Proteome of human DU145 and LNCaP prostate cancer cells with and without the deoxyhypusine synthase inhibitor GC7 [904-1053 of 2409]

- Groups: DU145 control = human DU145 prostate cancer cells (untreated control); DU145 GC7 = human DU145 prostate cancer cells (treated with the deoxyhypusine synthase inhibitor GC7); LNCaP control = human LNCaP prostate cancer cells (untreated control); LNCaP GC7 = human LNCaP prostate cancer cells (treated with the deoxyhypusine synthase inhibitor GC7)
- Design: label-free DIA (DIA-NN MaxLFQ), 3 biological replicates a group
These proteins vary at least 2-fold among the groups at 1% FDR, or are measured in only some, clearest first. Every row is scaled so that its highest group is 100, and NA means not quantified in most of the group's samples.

{"gene": "DLAT", "DU145 control": 44, "DU145 GC7": 42, "LNCaP control": 100, "LNCaP GC7": 95}
{"gene": "RBM7", "DU145 control": 98, "DU145 GC7": 100, "LNCaP control": 36, "LNCaP GC7": 37}
{"gene": "MRPS30", "DU145 control": 35, "DU145 GC7": "NA", "LNCaP control": 100, "LNCaP GC7": 24}
{"gene": "ATP5MJ", "DU145 control": 16, "DU145 GC7": "NA", "LNCaP control": 100, "LNCaP GC7": 84}
{"gene": "CERS6", "DU145 control": 35, "DU145 GC7": 32, "LNCaP control": 97, "LNCaP GC7": 100}
{"gene": "MT-ND4", "DU145 control": 33, "DU145 GC7": 26, "LNCaP control": 100, "LNCaP GC7": 62}
{"gene": "CDKN2AIP", "DU145 control": 30, "DU145 GC7": 33, "LNCaP control": 95, "LNCaP GC7": 100}
{"gene": "EPHX1", "DU145 control": 33, "DU145 GC7": 35, "LNCaP control": 97, "LNCaP GC7": 100}
{"gene": "MRPL27", "DU145 control": 45, "DU145 GC7": "NA", "LNCaP control": 100, "LNCaP GC7": 26}
{"gene": "TRIB3", "DU145 control": "NA", "DU145 GC7": 100, "LNCaP control": 13, "LNCaP GC7": 68}
{"gene": "TRAM1", "DU145 control": 83, "DU145 GC7": 100, "LNCaP control": 32, "LNCaP GC7": 35}
{"gene": "MYH14", "DU145 control": 32, "DU145 GC7": 38, "LNCaP control": 95, "LNCaP GC7": 100}
{"gene": "KPNA3", "DU145 control": 100, "DU145 GC7": 99, "LNCaP control": 40, "LNCaP GC7": 41}
{"gene": "GRWD1", "DU145 control": 100, "DU145 GC7": 95, "LNCaP control": 41, "LNCaP GC7": 42}
{"gene": "NDUFB7", "DU145 control": 31, "DU145 GC7": 28, "LNCaP control": 100, "LNCaP GC7": 76}
{"gene": "SLC3A2", "DU145 control": 55, "DU145 GC7": 100, "LNCaP control": 35, "LNCaP GC7": 39}
{"gene": "POLRMT", "DU145 control": 100, "DU145 GC7": 15, "LNCaP control": 76, "LNCaP GC7": 50}
{"gene": "IVD", "DU145 control": 46, "DU145 GC7": 34, "LNCaP control": 100, "LNCaP GC7": 89}
{"gene": "SCPEP1", "DU145 control": 32, "DU145 GC7": 28, "LNCaP control": 85, "LNCaP GC7": 100}
{"gene": "ZNF281", "DU145 control": 100, "DU145 GC7": 98, "LNCaP control": 20, "LNCaP GC7": 24}
{"gene": "SFXN3", "DU145 control": 92, "DU145 GC7": 100, "LNCaP control": 38, "LNCaP GC7": 41}
{"gene": "DDX43", "DU145 control": 86, "DU145 GC7": 100, "LNCaP control": 27, "LNCaP GC7": 29}
{"gene": "RBKS", "DU145 control": 74, "DU145 GC7": 100, "LNCaP control": 24, "LNCaP GC7": 23}
{"gene": "SEC62", "DU145 control": 94, "DU145 GC7": 100, "LNCaP control": 40, "LNCaP GC7": 41}
{"gene": "ECHS1", "DU145 control": 48, "DU145 GC7": 37, "LNCaP control": 100, "LNCaP GC7": 91}
{"gene": "PRDX6", "DU145 control": 41, "DU145 GC7": 46, "LNCaP control": 97, "LNCaP GC7": 100}
{"gene": "SLC19A2", "DU145 control": 32, "DU145 GC7": 19, "LNCaP control": 87, "LNCaP GC7": 100}
{"gene": "TSC22D2", "DU145 control": 100, "DU145 GC7": 70, "LNCaP control": 21, "LNCaP GC7": 23}
{"gene": "MAT2B", "DU145 control": 96, "DU145 GC7": 100, "LNCaP control": 43, "LNCaP GC7": 47}
{"gene": "UQCRFS1", "DU145 control": 50, "DU145 GC7": 33, "LNCaP control": 100, "LNCaP GC7": 81}
{"gene": "NUDT16L1", "DU145 control": 28, "DU145 GC7": 24, "LNCaP control": 100, "LNCaP GC7": 89}
{"gene": "ADAM17", "DU145 control": 88, "DU145 GC7": 100, "LNCaP control": "NA", "LNCaP GC7": 23}
{"gene": "ZCCHC8", "DU145 control": 78, "DU145 GC7": 100, "LNCaP control": 37, "LNCaP GC7": 38}
{"gene": "EIF2AK2", "DU145 control": 99, "DU145 GC7": 100, "LNCaP control": 45, "LNCaP GC7": 34}
{"gene": "ATP5F1B", "DU145 control": 45, "DU145 GC7": 41, "LNCaP control": 100, "LNCaP GC7": 100}
{"gene": "TRMT61A", "DU145 control": 98, "DU145 GC7": 100, "LNCaP control": 39, "LNCaP GC7": 37}
{"gene": "CDK5RAP3", "DU145 control": 41, "DU145 GC7": 42, "LNCaP control": 98, "LNCaP GC7": 100}
{"gene": "MRPS16", "DU145 control": 78, "DU145 GC7": 15, "LNCaP control": 100, "LNCaP GC7": 53}
{"gene": "ATXN10", "DU145 control": 51, "DU145 GC7": 38, "LNCaP control": 100, "LNCaP GC7": 97}
{"gene": "CAD", "DU145 control": 88, "DU145 GC7": 100, "LNCaP control": 38, "LNCaP GC7": 35}
{"gene": "COX15", "DU145 control": 100, "DU145 GC7": 85, "LNCaP control": 22, "LNCaP GC7": 24}
{"gene": "SLC1A4", "DU145 control": 33, "DU145 GC7": 83, "LNCaP control": 96, "LNCaP GC7": 100}
{"gene": "POLE", "DU145 control": 100, "DU145 GC7": 82, "LNCaP control": 39, "LNCaP GC7": 24}
{"gene": "MPC2", "DU145 control": 18, "DU145 GC7": "NA", "LNCaP control": 100, "LNCaP GC7": 99}
{"gene": "LMNB2", "DU145 control": 99, "DU145 GC7": 100, "LNCaP control": 41, "LNCaP GC7": 45}
{"gene": "ETV3", "DU145 control": 100, "DU145 GC7": 90, "LNCaP control": 23, "LNCaP GC7": 29}
{"gene": "PPL", "DU145 control": 97, "DU145 GC7": 100, "LNCaP control": 23, "LNCaP GC7": 25}
{"gene": "STK24", "DU145 control": 84, "DU145 GC7": 100, "LNCaP control": 41, "LNCaP GC7": 36}
{"gene": "AVL9", "DU145 control": 34, "DU145 GC7": 44, "LNCaP control": 89, "LNCaP GC7": 100}
{"gene": "PAM16", "DU145 control": 34, "DU145 GC7": 40, "LNCaP control": 93, "LNCaP GC7": 100}
{"gene": "PRKD2", "DU145 control": 100, "DU145 GC7": 99, "LNCaP control": 27, "LNCaP GC7": 28}
{"gene": "MMADHC", "DU145 control": 25, "DU145 GC7": 100, "LNCaP control": 17, "LNCaP GC7": 44}
{"gene": "GOLGB1", "DU145 control": 35, "DU145 GC7": 36, "LNCaP control": 100, "LNCaP GC7": 93}
{"gene": "PDK1", "DU145 control": 21, "DU145 GC7": "NA", "LNCaP control": 100, "LNCaP GC7": 96}
{"gene": "DST", "DU145 control": 100, "DU145 GC7": 97, "LNCaP control": 35, "LNCaP GC7": 34}
{"gene": "TASOR", "DU145 control": 98, "DU145 GC7": 100, "LNCaP control": 30, "LNCaP GC7": 26}
{"gene": "RRP9", "DU145 control": 36, "DU145 GC7": 46, "LNCaP control": 100, "LNCaP GC7": 99}
{"gene": "SMARCAD1", "DU145 control": 100, "DU145 GC7": 95, "LNCaP control": 38, "LNCaP GC7": 32}
{"gene": "PPP3CA", "DU145 control": 40, "DU145 GC7": 41, "LNCaP control": 100, "LNCaP GC7": 98}
{"gene": "CERS2", "DU145 control": 98, "DU145 GC7": 100, "LNCaP control": 40, "LNCaP GC7": 38}
{"gene": "LAMTOR3", "DU145 control": 30, "DU145 GC7": 39, "LNCaP control": 88, "LNCaP GC7": 100}
{"gene": "UBQLN2", "DU145 control": 38, "DU145 GC7": 34, "LNCaP control": 89, "LNCaP GC7": 100}
{"gene": "NOC2L", "DU145 control": 89, "DU145 GC7": 100, "LNCaP control": 40, "LNCaP GC7": 41}
{"gene": "ZCCHC4", "DU145 control": 100, "DU145 GC7": 88, "LNCaP control": 21, "LNCaP GC7": 32}
{"gene": "NDUFA12", "DU145 control": 54, "DU145 GC7": 24, "LNCaP control": 100, "LNCaP GC7": 79}
{"gene": "DMXL1", "DU145 control": 26, "DU145 GC7": 29, "LNCaP control": 96, "LNCaP GC7": 100}
{"gene": "MRPL3", "DU145 control": 46, "DU145 GC7": "NA", "LNCaP control": 100, "LNCaP GC7": 28}
{"gene": "IQSEC1", "DU145 control": 30, "DU145 GC7": 22, "LNCaP control": 99, "LNCaP GC7": 100}
{"gene": "SUOX", "DU145 control": 21, "DU145 GC7": 36, "LNCaP control": 100, "LNCaP GC7": 97}
{"gene": "XPC", "DU145 control": 28, "DU145 GC7": 38, "LNCaP control": 89, "LNCaP GC7": 100}
{"gene": "ATP6AP2", "DU145 control": 46, "DU145 GC7": 34, "LNCaP control": 100, "LNCaP GC7": 96}
{"gene": "PNPO", "DU145 control": 34, "DU145 GC7": 40, "LNCaP control": 90, "LNCaP GC7": 100}
{"gene": "BCL2L13", "DU145 control": 71, "DU145 GC7": 100, "LNCaP control": 32, "LNCaP GC7": 34}
{"gene": "ATP5F1A", "DU145 control": 46, "DU145 GC7": 41, "LNCaP control": 100, "LNCaP GC7": 100}
{"gene": "DDI2", "DU145 control": 34, "DU145 GC7": 42, "LNCaP control": 95, "LNCaP GC7": 100}
{"gene": "RAB6B", "DU145 control": 44, "DU145 GC7": 30, "LNCaP control": 92, "LNCaP GC7": 100}
{"gene": "DDHD1", "DU145 control": 78, "DU145 GC7": 100, "LNCaP control": 20, "LNCaP GC7": 40}
{"gene": "MBNL1", "DU145 control": 80, "DU145 GC7": 100, "LNCaP control": 38, "LNCaP GC7": 36}
{"gene": "BLTP3B", "DU145 control": 26, "DU145 GC7": 27, "LNCaP control": 100, "LNCaP GC7": 86}
{"gene": "NDUFB10", "DU145 control": 43, "DU145 GC7": 38, "LNCaP control": 96, "LNCaP GC7": 100}
{"gene": "TTC9C", "DU145 control": 100, "DU145 GC7": 93, "LNCaP control": 67, "LNCaP GC7": 25}
{"gene": "PAN2", "DU145 control": 29, "DU145 GC7": 36, "LNCaP control": 95, "LNCaP GC7": 100}
{"gene": "NF2", "DU145 control": 100, "DU145 GC7": 73, "LNCaP control": 33, "LNCaP GC7": 34}
{"gene": "STK26/STK24", "DU145 control": 90, "DU145 GC7": 100, "LNCaP control": 45, "LNCaP GC7": 41}
{"gene": "FBXO38", "DU145 control": 31, "DU145 GC7": 28, "LNCaP control": 100, "LNCaP GC7": 92}
{"gene": "UBA2", "DU145 control": 87, "DU145 GC7": 100, "LNCaP control": 43, "LNCaP GC7": 45}
{"gene": "PUS3", "DU145 control": 32, "DU145 GC7": 28, "LNCaP control": 100, "LNCaP GC7": 100}
{"gene": "IPO13", "DU145 control": 31, "DU145 GC7": 36, "LNCaP control": 90, "LNCaP GC7": 100}
{"gene": "ZFC3H1", "DU145 control": 100, "DU145 GC7": 98, "LNCaP control": 19, "LNCaP GC7": 37}
{"gene": "CEP250", "DU145 control": 100, "DU145 GC7": 86, "LNCaP control": 27, "LNCaP GC7": 25}
{"gene": "DHX34", "DU145 control": 100, "DU145 GC7": 81, "LNCaP control": 30, "LNCaP GC7": 22}
{"gene": "STEAP3", "DU145 control": 100, "DU145 GC7": 73, "LNCaP control": 40, "LNCaP GC7": 35}
{"gene": "MDP1", "DU145 control": 16, "DU145 GC7": 15, "LNCaP control": 67, "LNCaP GC7": 100}
{"gene": "TPP1", "DU145 control": 34, "DU145 GC7": 40, "LNCaP control": 85, "LNCaP GC7": 100}
{"gene": "RNF10", "DU145 control": 17, "DU145 GC7": 30, "LNCaP control": 75, "LNCaP GC7": 100}
{"gene": "MRPL55", "DU145 control": 50, "DU145 GC7": "NA", "LNCaP control": 100, "LNCaP GC7": 26}
{"gene": "PPAT", "DU145 control": 42, "DU145 GC7": 47, "LNCaP control": 99, "LNCaP GC7": 100}
{"gene": "RUNDC1", "DU145 control": 29, "DU145 GC7": 27, "LNCaP control": 100, "LNCaP GC7": 88}
{"gene": "GYS1", "DU145 control": 40, "DU145 GC7": 46, "LNCaP control": 95, "LNCaP GC7": 100}
{"gene": "MTRR", "DU145 control": 100, "DU145 GC7": 79, "LNCaP control": 40, "LNCaP GC7": 35}
{"gene": "CLIP1", "DU145 control": 83, "DU145 GC7": 100, "LNCaP control": 36, "LNCaP GC7": 33}
{"gene": "CLPB", "DU145 control": 39, "DU145 GC7": 45, "LNCaP control": 88, "LNCaP GC7": 100}
{"gene": "RPUSD2", "DU145 control": 81, "DU145 GC7": 100, "LNCaP control": 34, "LNCaP GC7": 33}
{"gene": "CRLF3", "DU145 control": 91, "DU145 GC7": 100, "LNCaP control": 35, "LNCaP GC7": 37}
{"gene": "XRCC4", "DU145 control": 96, "DU145 GC7": 100, "LNCaP control": 31, "LNCaP GC7": 30}
{"gene": "SLC25A20", "DU145 control": 38, "DU145 GC7": 32, "LNCaP control": 93, "LNCaP GC7": 100}
{"gene": "MRPS34", "DU145 control": 78, "DU145 GC7": 24, "LNCaP control": 100, "LNCaP GC7": 63}
{"gene": "SIPA1", "DU145 control": 100, "DU145 GC7": 98, "LNCaP control": 30, "LNCaP GC7": 35}
{"gene": "CCDC9", "DU145 control": 83, "DU145 GC7": 100, "LNCaP control": 27, "LNCaP GC7": 32}
{"gene": "DCAF8", "DU145 control": 100, "DU145 GC7": 97, "LNCaP control": 39, "LNCaP GC7": 40}
{"gene": "CHPT1", "DU145 control": 32, "DU145 GC7": 32, "LNCaP control": 86, "LNCaP GC7": 100}
{"gene": "AKR1A1", "DU145 control": 41, "DU145 GC7": 45, "LNCaP control": 98, "LNCaP GC7": 100}
{"gene": "ZBTB33", "DU145 control": 18, "DU145 GC7": "NA", "LNCaP control": 100, "LNCaP GC7": 83}
{"gene": "MRPS5", "DU145 control": 80, "DU145 GC7": 20, "LNCaP control": 100, "LNCaP GC7": 39}
{"gene": "SYNGR2", "DU145 control": 41, "DU145 GC7": 43, "LNCaP control": 100, "LNCaP GC7": 98}
{"gene": "DNAJC9", "DU145 control": 98, "DU145 GC7": 100, "LNCaP control": 46, "LNCaP GC7": 43}
{"gene": "COPS3", "DU145 control": 42, "DU145 GC7": 44, "LNCaP control": 98, "LNCaP GC7": 100}
{"gene": "GSE1", "DU145 control": 33, "DU145 GC7": 30, "LNCaP control": 100, "LNCaP GC7": 91}
{"gene": "MEAK7", "DU145 control": 100, "DU145 GC7": 98, "LNCaP control": 38, "LNCaP GC7": 37}
{"gene": "DNMT3A", "DU145 control": 28, "DU145 GC7": 23, "LNCaP control": 100, "LNCaP GC7": 100}
{"gene": "MIF", "DU145 control": 36, "DU145 GC7": 39, "LNCaP control": 99, "LNCaP GC7": 100}
{"gene": "PDP1", "DU145 control": 100, "DU145 GC7": 88, "LNCaP control": 37, "LNCaP GC7": 30}
{"gene": "PTCD3", "DU145 control": 73, "DU145 GC7": "NA", "LNCaP control": 100, "LNCaP GC7": 21}
{"gene": "TMEM132A", "DU145 control": 41, "DU145 GC7": 27, "LNCaP control": 100, "LNCaP GC7": 91}
{"gene": "CDK19", "DU145 control": 31, "DU145 GC7": 32, "LNCaP control": 96, "LNCaP GC7": 100}
{"gene": "HNRNPUL1", "DU145 control": 91, "DU145 GC7": 100, "LNCaP control": 43, "LNCaP GC7": 42}
{"gene": "RHOG", "DU145 control": 95, "DU145 GC7": 100, "LNCaP control": 38, "LNCaP GC7": 37}
{"gene": "TMEM201", "DU145 control": 35, "DU145 GC7": 37, "LNCaP control": 100, "LNCaP GC7": 94}
{"gene": "MRPS2", "DU145 control": 83, "DU145 GC7": 21, "LNCaP control": 100, "LNCaP GC7": 42}
{"gene": "SACM1L", "DU145 control": 43, "DU145 GC7": 44, "LNCaP control": 100, "LNCaP GC7": 99}
{"gene": "ABHD4", "DU145 control": 17, "DU145 GC7": "NA", "LNCaP control": 100, "LNCaP GC7": 82}
{"gene": "HEATR6", "DU145 control": 78, "DU145 GC7": 100, "LNCaP control": 36, "LNCaP GC7": 32}
{"gene": "SIRT3", "DU145 control": 35, "DU145 GC7": 25, "LNCaP control": 100, "LNCaP GC7": 64}
{"gene": "SELENOF", "DU145 control": 30, "DU145 GC7": 24, "LNCaP control": 100, "LNCaP GC7": 77}
{"gene": "STX3", "DU145 control": 28, "DU145 GC7": 24, "LNCaP control": 93, "LNCaP GC7": 100}
{"gene": "FAAH", "DU145 control": 34, "DU145 GC7": 18, "LNCaP control": 98, "LNCaP GC7": 100}
{"gene": "PRRC1", "DU145 control": 43, "DU145 GC7": 34, "LNCaP control": 100, "LNCaP GC7": 100}
{"gene": "TJAP1", "DU145 control": 100, "DU145 GC7": 90, "LNCaP control": 31, "LNCaP GC7": 25}
{"gene": "MT-ND1", "DU145 control": 23, "DU145 GC7": 28, "LNCaP control": 100, "LNCaP GC7": 77}
{"gene": "RNMT", "DU145 control": 89, "DU145 GC7": 100, "LNCaP control": 39, "LNCaP GC7": 39}
{"gene": "TRIM11", "DU145 control": 100, "DU145 GC7": 87, "LNCaP control": 30, "LNCaP GC7": 29}
{"gene": "EIF5", "DU145 control": 85, "DU145 GC7": 100, "LNCaP control": 43, "LNCaP GC7": 48}
{"gene": "HSDL2", "DU145 control": 49, "DU145 GC7": 39, "LNCaP control": 100, "LNCaP GC7": 97}
{"gene": "COG4", "DU145 control": 42, "DU145 GC7": 39, "LNCaP control": 100, "LNCaP GC7": 97}
{"gene": "LRRC8A", "DU145 control": 100, "DU145 GC7": 94, "LNCaP control": 39, "LNCaP GC7": 37}
{"gene": "MGRN1", "DU145 control": 40, "DU145 GC7": 26, "LNCaP control": 100, "LNCaP GC7": 94}
{"gene": "CS", "DU145 control": 51, "DU145 GC7": 40, "LNCaP control": 99, "LNCaP GC7": 100}
{"gene": "XYLB", "DU145 control": 26, "DU145 GC7": 31, "LNCaP control": 73, "LNCaP GC7": 100}
{"gene": "TXNRD2", "DU145 control": 39, "DU145 GC7": 40, "LNCaP control": 100, "LNCaP GC7": 93}
{"gene": "SETMAR", "DU145 control": 22, "DU145 GC7": 25, "LNCaP control": 100, "LNCaP GC7": 88}